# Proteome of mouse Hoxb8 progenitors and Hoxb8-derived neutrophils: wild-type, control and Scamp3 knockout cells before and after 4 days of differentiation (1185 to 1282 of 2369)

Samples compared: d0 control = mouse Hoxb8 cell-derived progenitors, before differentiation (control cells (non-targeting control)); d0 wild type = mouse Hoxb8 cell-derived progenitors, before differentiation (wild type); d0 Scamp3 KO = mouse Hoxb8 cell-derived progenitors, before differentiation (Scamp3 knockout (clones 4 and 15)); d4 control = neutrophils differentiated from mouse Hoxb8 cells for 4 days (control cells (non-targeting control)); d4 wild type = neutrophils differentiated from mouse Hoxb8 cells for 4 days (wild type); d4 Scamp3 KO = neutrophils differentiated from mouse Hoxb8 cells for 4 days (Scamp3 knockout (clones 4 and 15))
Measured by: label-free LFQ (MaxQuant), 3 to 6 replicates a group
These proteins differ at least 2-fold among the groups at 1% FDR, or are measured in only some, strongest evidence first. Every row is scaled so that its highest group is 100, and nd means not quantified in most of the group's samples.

Pmf1, Polyamine-modulated factor 1 [Q9CPV5]: d0 control = 96, d0 wild type = 97, d0 Scamp3 KO = 100, d4 control = 41, d4 wild type = 29, d4 Scamp3 KO = 51
Fcho2, F-BAR domain only protein 2 [Q3UQN2]: d0 control = 20, d0 wild type = 23, d0 Scamp3 KO = 29, d4 control = 54, d4 wild type = 100, d4 Scamp3 KO = 74
Cfdp1, Craniofacial development protein 1 [O88271]: d0 control = 100, d0 wild type = 99, d0 Scamp3 KO = 97, d4 control = 40, d4 wild type = 32, d4 Scamp3 KO = nd
Fuca2, Plasma alpha-L-fucosidase [Q99KR8]: d0 control = 37, d0 wild type = 43, d0 Scamp3 KO = 25, d4 control = 84, d4 wild type = 100, d4 Scamp3 KO = 40
Fip1l1, Pre-mRNA 3'-end-processing factor FIP1 [Q9D824]: d0 control = 98, d0 wild type = 100, d0 Scamp3 KO = 80, d4 control = 51, d4 wild type = 48, d4 Scamp3 KO = 31
Pten, Phosphatidylinositol 3,4,5-trisphosphate 3-phosphatase and dual-specificity protein phosphatase PTEN [O08586]: d0 control = 38, d0 wild type = 43, d0 Scamp3 KO = 32, d4 control = 93, d4 wild type = 100, d4 Scamp3 KO = 96
Hs1bp3, HCLS1-binding protein 3 [Q3TC93]: d0 control = 57, d0 wild type = 38, d0 Scamp3 KO = 39, d4 control = 100, d4 wild type = 87, d4 Scamp3 KO = 90
Ppp1r2, Protein phosphatase inhibitor 2 [Q9DCL8]: d0 control = 29, d0 wild type = 25, d0 Scamp3 KO = 28, d4 control = 73, d4 wild type = 100, d4 Scamp3 KO = 44
Sh2b2, SH2B adapter protein 2 [Q9JID9]: d0 control = nd, d0 wild type = 29, d0 Scamp3 KO = 26, d4 control = 43, d4 wild type = 53, d4 Scamp3 KO = 100
Chp1, Calcineurin B homologous protein 1 [P61022]: d0 control = 49, d0 wild type = 36, d0 Scamp3 KO = 42, d4 control = 94, d4 wild type = 80, d4 Scamp3 KO = 100
Ahctf1, Protein ELYS [Q8CJF7]: d0 control = 100, d0 wild type = 87, d0 Scamp3 KO = 65, d4 control = 28, d4 wild type = 24, d4 Scamp3 KO = 30
Manf, Mesencephalic astrocyte-derived neurotrophic factor [Q9CXI5]: d0 control = 72, d0 wild type = 88, d0 Scamp3 KO = 100, d4 control = 40, d4 wild type = 52, d4 Scamp3 KO = 46
Exosc7, Exosome complex exonuclease RRP42 [Q9D0M0]: d0 control = 92, d0 wild type = 97, d0 Scamp3 KO = 100, d4 control = 37, d4 wild type = 49, d4 Scamp3 KO = 41
Cetn2, Centrin-2 [Q9R1K9]: d0 control = 92, d0 wild type = 100, d0 Scamp3 KO = 100, d4 control = nd, d4 wild type = 37, d4 Scamp3 KO = 32
Psmf1, Proteasome inhibitor PI31 subunit [Q8BHL8]: d0 control = 79, d0 wild type = 100, d0 Scamp3 KO = 99, d4 control = 36, d4 wild type = 43, d4 Scamp3 KO = 29
Exosc3, Exosome complex component RRP40 [Q7TQK4]: d0 control = 98, d0 wild type = 93, d0 Scamp3 KO = 100, d4 control = 40, d4 wild type = 55, d4 Scamp3 KO = 44
Hectd4, HECT domain E3 ubiquitin protein ligase 4 [E9Q2E4]: d0 control = 39, d0 wild type = 55, d0 Scamp3 KO = 46, d4 control = 72, d4 wild type = 88, d4 Scamp3 KO = 100
Exoc7, Exocyst complex component 7 [O35250]: d0 control = 35, d0 wild type = 43, d0 Scamp3 KO = 41, d4 control = 68, d4 wild type = 80, d4 Scamp3 KO = 100
Ppp4r3a, Serine/threonine-protein phosphatase 4 regulatory subunit 3A [Q6P2K6]: d0 control = 99, d0 wild type = 100, d0 Scamp3 KO = 88, d4 control = 44, d4 wild type = 49, d4 Scamp3 KO = 32
Eif3c, Eukaryotic translation initiation factor 3 subunit C [Q8R1B4]: d0 control = 92, d0 wild type = 90, d0 Scamp3 KO = 100, d4 control = 53, d4 wild type = 58, d4 Scamp3 KO = 43
Nif3l1, NIF3-like protein 1 [Q9EQ80]: d0 control = 100, d0 wild type = 48, d0 Scamp3 KO = 48, d4 control = 23, d4 wild type = 23, d4 Scamp3 KO = 20
Vdac1, Non-selective voltage-gated ion channel VDAC1 [Q60932]: d0 control = 43, d0 wild type = 40, d0 Scamp3 KO = 44, d4 control = 78, d4 wild type = 68, d4 Scamp3 KO = 100
Prkab1, 5'-AMP-activated protein kinase subunit beta-1 [Q9R078]: d0 control = 22, d0 wild type = 21, d0 Scamp3 KO = 25, d4 control = 100, d4 wild type = 65, d4 Scamp3 KO = 57
Acap2, Arf-GAP with coiled-coil, ANK repeat and PH domain-containing protein 2 [Q6ZQK5]: d0 control = 36, d0 wild type = 29, d0 Scamp3 KO = 52, d4 control = 90, d4 wild type = 100, d4 Scamp3 KO = 90
Ywhab, 14-3-3 protein beta/alpha [Q9CQV8]: d0 control = 36, d0 wild type = 43, d0 Scamp3 KO = 40, d4 control = 77, d4 wild type = 100, d4 Scamp3 KO = 72
H3-3a/H3-5, Histone H3.3 [P84244]: d0 control = 18, d0 wild type = 25, d0 Scamp3 KO = 23, d4 control = 100, d4 wild type = 63, d4 Scamp3 KO = 36
Gpc3, Glypican-3 [Q8CFZ4]: d0 control = 70, d0 wild type = 56, d0 Scamp3 KO = 100, d4 control = nd, d4 wild type = nd, d4 Scamp3 KO = 21
Slc38a1, Sodium-coupled neutral amino acid symporter 1 [Q8K2P7]: d0 control = 76, d0 wild type = 100, d0 Scamp3 KO = 70, d4 control = 28, d4 wild type = 19, d4 Scamp3 KO = 40
Bag2, BAG family molecular chaperone regulator 2 [Q91YN9]: d0 control = 100, d0 wild type = 49, d0 Scamp3 KO = 67, d4 control = 37, d4 wild type = 29, d4 Scamp3 KO = 25
Pgp, Glycerol-3-phosphate phosphatase [Q8CHP8]: d0 control = 54, d0 wild type = 38, d0 Scamp3 KO = 34, d4 control = 100, d4 wild type = 89, d4 Scamp3 KO = 65
Pold1, DNA polymerase delta catalytic subunit [P52431]: d0 control = 90, d0 wild type = 74, d0 Scamp3 KO = 100, d4 control = 44, d4 wild type = 41, d4 Scamp3 KO = 50
Eef1g, Elongation factor 1-gamma [Q9D8N0]: d0 control = 97, d0 wild type = 100, d0 Scamp3 KO = 98, d4 control = 53, d4 wild type = 56, d4 Scamp3 KO = 45
Cdc5l, Cell division cycle 5-like protein [Q6A068]: d0 control = 100, d0 wild type = 88, d0 Scamp3 KO = 92, d4 control = 48, d4 wild type = 50, d4 Scamp3 KO = 42
Tfrc, Transferrin receptor protein 1 [Q62351]: d0 control = 92, d0 wild type = 90, d0 Scamp3 KO = 100, d4 control = 48, d4 wild type = 29, d4 Scamp3 KO = 42
Mrps9, Small ribosomal subunit protein uS9m [Q9D7N3]: d0 control = 100, d0 wild type = 77, d0 Scamp3 KO = 84, d4 control = 55, d4 wild type = 29, d4 Scamp3 KO = 50
Tnfaip2, Tumor necrosis factor alpha-induced protein 2 [Q61333]: d0 control = 42, d0 wild type = nd, d0 Scamp3 KO = nd, d4 control = 100, d4 wild type = 81, d4 Scamp3 KO = 90
Esyt1, Extended synaptotagmin-1 [Q3U7R1]: d0 control = 37, d0 wild type = 57, d0 Scamp3 KO = 41, d4 control = 100, d4 wild type = 81, d4 Scamp3 KO = 91
Tsg101, Tumor susceptibility gene 101 protein [Q61187]: d0 control = 55, d0 wild type = 42, d0 Scamp3 KO = 70, d4 control = 100, d4 wild type = 55, d4 Scamp3 KO = 95
Crlf3, Cytokine receptor-like factor 3 [Q9Z2L7]: d0 control = 40, d0 wild type = 46, d0 Scamp3 KO = 44, d4 control = 100, d4 wild type = 89, d4 Scamp3 KO = 75
Acat2, Acetyl-CoA acetyltransferase, cytosolic [Q8CAY6]: d0 control = 100, d0 wild type = 64, d0 Scamp3 KO = 65, d4 control = 47, d4 wild type = 41, d4 Scamp3 KO = 32
Ndufb8, NADH dehydrogenase [ubiquinone] 1 beta subcomplex subunit 8, mitochondrial [Q9D6J5]: d0 control = 100, d0 wild type = 45, d0 Scamp3 KO = 67, d4 control = 76, d4 wild type = 24, d4 Scamp3 KO = 87
Rab43, Ras-related protein Rab-43 [Q8CG50]: d0 control = 38, d0 wild type = 38, d0 Scamp3 KO = 33, d4 control = 100, d4 wild type = 76, d4 Scamp3 KO = 88
Utp18, U3 small nucleolar RNA-associated protein 18 homolog [Q5SSI6]: d0 control = 100, d0 wild type = 70, d0 Scamp3 KO = 84, d4 control = nd, d4 wild type = nd, d4 Scamp3 KO = 28
Cwc22, Pre-mRNA-splicing factor CWC22 homolog [Q8C5N3]: d0 control = 79, d0 wild type = 92, d0 Scamp3 KO = 100, d4 control = 26, d4 wild type = 43, d4 Scamp3 KO = 48
Ilf3, Interleukin enhancer-binding factor 3 [Q9Z1X4]: d0 control = 89, d0 wild type = 100, d0 Scamp3 KO = 91, d4 control = 39, d4 wild type = 54, d4 Scamp3 KO = 41
Ralgapa1, Ral GTPase-activating protein subunit alpha-1 [Q6GYP7]: d0 control = 34, d0 wild type = 36, d0 Scamp3 KO = 37, d4 control = 100, d4 wild type = 70, d4 Scamp3 KO = 66
Rab10, Ras-related protein Rab-10 [P61027]: d0 control = 56, d0 wild type = 42, d0 Scamp3 KO = 43, d4 control = 100, d4 wild type = 72, d4 Scamp3 KO = 73
Mrpl39, Large ribosomal subunit protein mL39 [Q9JKF7]: d0 control = 100, d0 wild type = 94, d0 Scamp3 KO = 100, d4 control = 35, d4 wild type = 37, d4 Scamp3 KO = 48
Stat5b, Signal transducer and activator of transcription 5B [P42232]: d0 control = 30, d0 wild type = 39, d0 Scamp3 KO = 36, d4 control = 87, d4 wild type = 100, d4 Scamp3 KO = 91
Nudt5, ADP-sugar pyrophosphatase [Q9JKX6]: d0 control = 94, d0 wild type = 100, d0 Scamp3 KO = 100, d4 control = 41, d4 wild type = 48, d4 Scamp3 KO = 51
Ttll12, Tubulin--tyrosine ligase-like protein 12 [Q3UDE2]: d0 control = 94, d0 wild type = 100, d0 Scamp3 KO = 84, d4 control = 52, d4 wild type = 61, d4 Scamp3 KO = 40
Pik3r1, Phosphatidylinositol 3-kinase regulatory subunit alpha [P26450]: d0 control = 39, d0 wild type = 47, d0 Scamp3 KO = 44, d4 control = 100, d4 wild type = 96, d4 Scamp3 KO = 85
Abcf1, ATP-binding cassette sub-family F member 1 [Q6P542]: d0 control = 100, d0 wild type = 87, d0 Scamp3 KO = 81, d4 control = 56, d4 wild type = 44, d4 Scamp3 KO = 46
Hibch, 3-hydroxyisobutyryl-CoA hydrolase, mitochondrial [Q8QZS1]: d0 control = 60, d0 wild type = 39, d0 Scamp3 KO = 39, d4 control = 100, d4 wild type = 85, d4 Scamp3 KO = 85
Fkbp1a, Peptidyl-prolyl cis-trans isomerase FKBP1A [P26883]: d0 control = 71, d0 wild type = 100, d0 Scamp3 KO = 88, d4 control = 38, d4 wild type = 58, d4 Scamp3 KO = 38
Tspan14, Tetraspanin-14 [Q8QZY6]: d0 control = 32, d0 wild type = 47, d0 Scamp3 KO = 42, d4 control = 93, d4 wild type = 76, d4 Scamp3 KO = 100
Snd1, Staphylococcal nuclease domain-containing protein 1 [Q78PY7]: d0 control = 78, d0 wild type = 95, d0 Scamp3 KO = 100, d4 control = 49, d4 wild type = 53, d4 Scamp3 KO = 52
Hnrnpa0, Heterogeneous nuclear ribonucleoprotein A0 [Q9CX86]: d0 control = 100, d0 wild type = 92, d0 Scamp3 KO = 87, d4 control = 56, d4 wild type = 39, d4 Scamp3 KO = 48
Qdpr, Dihydropteridine reductase [D3YWR7]: d0 control = 58, d0 wild type = 100, d0 Scamp3 KO = 56, d4 control = 27, d4 wild type = 64, d4 Scamp3 KO = 38
Ilf2, Interleukin enhancer-binding factor 2 [Q9CXY6]: d0 control = 91, d0 wild type = 95, d0 Scamp3 KO = 100, d4 control = 50, d4 wild type = 52, d4 Scamp3 KO = 43
Ppan, Suppressor of SWI4 1 homolog [Q91YU8]: d0 control = 100, d0 wild type = 85, d0 Scamp3 KO = 99, d4 control = nd, d4 wild type = 23, d4 Scamp3 KO = nd
Nagk, N-acetyl-D-glucosamine kinase [Q9QZ08]: d0 control = 28, d0 wild type = 30, d0 Scamp3 KO = 33, d4 control = 77, d4 wild type = 100, d4 Scamp3 KO = 88
Mfap1b/Mfap1a, Microfibrillar-associated protein 1B [C0HKD9]: d0 control = 81, d0 wild type = 100, d0 Scamp3 KO = 85, d4 control = 35, d4 wild type = 38, d4 Scamp3 KO = 47
Ctsa, Lysosomal protective protein [P16675]: d0 control = 31, d0 wild type = 40, d0 Scamp3 KO = 29, d4 control = 69, d4 wild type = 100, d4 Scamp3 KO = 43
F13a1, Coagulation factor XIII A chain [Q8BH61]: d0 control = 24, d0 wild type = 47, d0 Scamp3 KO = 26, d4 control = 40, d4 wild type = 100, d4 Scamp3 KO = 57
Itga4, Integrin alpha-4 [Q00651]: d0 control = 70, d0 wild type = 83, d0 Scamp3 KO = 100, d4 control = 68, d4 wild type = 31, d4 Scamp3 KO = 68
Frmd8, FERM domain-containing protein 8 [Q3UFK8]: d0 control = 37, d0 wild type = 28, d0 Scamp3 KO = 33, d4 control = 79, d4 wild type = 71, d4 Scamp3 KO = 100
Sdf4, 45 kDa calcium-binding protein [Q61112]: d0 control = 100, d0 wild type = 47, d0 Scamp3 KO = 74, d4 control = 53, d4 wild type = 20, d4 Scamp3 KO = 42
Man1b1, Endoplasmic reticulum mannosyl-oligosaccharide 1,2-alpha-mannosidase [A2AJ15]: d0 control = 43, d0 wild type = 34, d0 Scamp3 KO = 42, d4 control = 83, d4 wild type = 67, d4 Scamp3 KO = 100
Fcgr3, Low affinity immunoglobulin gamma Fc region receptor III [P08508]: d0 control = 28, d0 wild type = 27, d0 Scamp3 KO = nd, d4 control = 100, d4 wild type = 74, d4 Scamp3 KO = 93
Lims1, LIM and senescent cell antigen-like-containing domain protein 1 [Q99JW4]: d0 control = 37, d0 wild type = 42, d0 Scamp3 KO = 44, d4 control = 94, d4 wild type = 100, d4 Scamp3 KO = 87
Usp19, Ubiquitin carboxyl-terminal hydrolase 19 [Q3UJD6]: d0 control = 100, d0 wild type = 91, d0 Scamp3 KO = 99, d4 control = 38, d4 wild type = 42, d4 Scamp3 KO = 41
Chmp1a, Charged multivesicular body protein 1a [Q921W0]: d0 control = 33, d0 wild type = 39, d0 Scamp3 KO = 37, d4 control = 69, d4 wild type = 100, d4 Scamp3 KO = 93
Ap3d1, AP-3 complex subunit delta-1 [O54774]: d0 control = 44, d0 wild type = 47, d0 Scamp3 KO = 50, d4 control = 94, d4 wild type = 97, d4 Scamp3 KO = 100
Lnpk, Endoplasmic reticulum junction formation protein lunapark [Q7TQ95]: d0 control = 47, d0 wild type = 42, d0 Scamp3 KO = 46, d4 control = 100, d4 wild type = 67, d4 Scamp3 KO = 92
Ppfia1, Ppfia1 protein [B2RXW8]: d0 control = 100, d0 wild type = 68, d0 Scamp3 KO = 69, d4 control = 25, d4 wild type = 34, d4 Scamp3 KO = 31
Mgll, Monoglyceride lipase [O35678]: d0 control = nd, d0 wild type = nd, d0 Scamp3 KO = nd, d4 control = nd, d4 wild type = 19, d4 Scamp3 KO = 100
Gtf2e2, General transcription factor IIE subunit 2 [Q9D902]: d0 control = 73, d0 wild type = 74, d0 Scamp3 KO = 100, d4 control = 16, d4 wild type = 22, d4 Scamp3 KO = 28
Slc4a7, Sodium bicarbonate cotransporter 3 [Q8BTY2]: d0 control = 72, d0 wild type = 98, d0 Scamp3 KO = 100, d4 control = nd, d4 wild type = nd, d4 Scamp3 KO = 37
Rhoa/Rhoc, Transforming protein RhoA [Q9QUI0]: d0 control = 33, d0 wild type = 34, d0 Scamp3 KO = 35, d4 control = 75, d4 wild type = 100, d4 Scamp3 KO = 76
Nudcd1, NudC domain-containing protein 1 [Q6PIP5]: d0 control = 100, d0 wild type = 99, d0 Scamp3 KO = 99, d4 control = 38, d4 wild type = 46, d4 Scamp3 KO = 33
Eif3g, Eukaryotic translation initiation factor 3 subunit G [Q9Z1D1]: d0 control = 89, d0 wild type = 88, d0 Scamp3 KO = 100, d4 control = 43, d4 wild type = 55, d4 Scamp3 KO = 41
Mycbp2, E3 ubiquitin-protein ligase MYCBP2 [Q7TPH6]: d0 control = 27, d0 wild type = 46, d0 Scamp3 KO = 40, d4 control = 57, d4 wild type = 53, d4 Scamp3 KO = 100
Arl8b, ADP-ribosylation factor-like protein 8B [Q9CQW2]: d0 control = 38, d0 wild type = 38, d0 Scamp3 KO = 41, d4 control = 100, d4 wild type = 86, d4 Scamp3 KO = 95
Tbk1, Serine/threonine-protein kinase TBK1 [Q9WUN2]: d0 control = 44, d0 wild type = 47, d0 Scamp3 KO = 46, d4 control = 84, d4 wild type = 71, d4 Scamp3 KO = 100
Thada, tRNA (32-2'-O)-methyltransferase regulator THADA [A8C756]: d0 control = 100, d0 wild type = 81, d0 Scamp3 KO = 81, d4 control = 44, d4 wild type = 30, d4 Scamp3 KO = 51
Mcm3, DNA replication licensing factor MCM3 [P25206]: d0 control = 100, d0 wild type = 79, d0 Scamp3 KO = 83, d4 control = 74, d4 wild type = 35, d4 Scamp3 KO = 59
Camk2g, Calcium/calmodulin-dependent protein kinase type II subunit gamma [Q923T9]: d0 control = 44, d0 wild type = 49, d0 Scamp3 KO = 47, d4 control = 100, d4 wild type = 82, d4 Scamp3 KO = 98
Ywhaq, 14-3-3 protein theta [P68254]: d0 control = 100, d0 wild type = 87, d0 Scamp3 KO = 69, d4 control = 48, d4 wild type = 56, d4 Scamp3 KO = 35
Exoc3, Exocyst complex component 3 [Q6KAR6]: d0 control = 47, d0 wild type = 38, d0 Scamp3 KO = 44, d4 control = 85, d4 wild type = 92, d4 Scamp3 KO = 100
Btaf1, B-TFIID TATA-box binding protein associated factor 1 [E9QAE3]: d0 control = 73, d0 wild type = 100, d0 Scamp3 KO = 74, d4 control = 45, d4 wild type = 39, d4 Scamp3 KO = 35
Polr2g, DNA-directed RNA polymerase II subunit RPB7 [P62488]: d0 control = 91, d0 wild type = 100, d0 Scamp3 KO = 99, d4 control = 37, d4 wild type = 59, d4 Scamp3 KO = 43
Lcmt1, Leucine carboxyl methyltransferase 1 [A0A0U1RNF2]: d0 control = 34, d0 wild type = 36, d0 Scamp3 KO = 37, d4 control = 88, d4 wild type = 100, d4 Scamp3 KO = 74
Tarbp1, tRNA (guanosine(18)-2'-O)-methyltransferase TARBP1 [E9Q368]: d0 control = 35, d0 wild type = 33, d0 Scamp3 KO = 29, d4 control = 100, d4 wild type = 97, d4 Scamp3 KO = 83
Rnf213, E3 ubiquitin-protein ligase RNF213 [E9Q555]: d0 control = 64, d0 wild type = 37, d0 Scamp3 KO = 32, d4 control = 100, d4 wild type = 79, d4 Scamp3 KO = 75
Pold2, DNA polymerase delta subunit 2 [O35654]: d0 control = 77, d0 wild type = 60, d0 Scamp3 KO = 100, d4 control = 33, d4 wild type = 35, d4 Scamp3 KO = 33
Gdap2, Ganglioside-induced differentiation-associated protein 2 [Q9DBL2]: d0 control = 33, d0 wild type = 35, d0 Scamp3 KO = 36, d4 control = 70, d4 wild type = 100, d4 Scamp3 KO = 92
Zzef1, Zinc finger ZZ-type and EF-hand domain-containing protein 1 [Q5SSH7]: d0 control = 44, d0 wild type = 50, d0 Scamp3 KO = 47, d4 control = 80, d4 wild type = 100, d4 Scamp3 KO = 95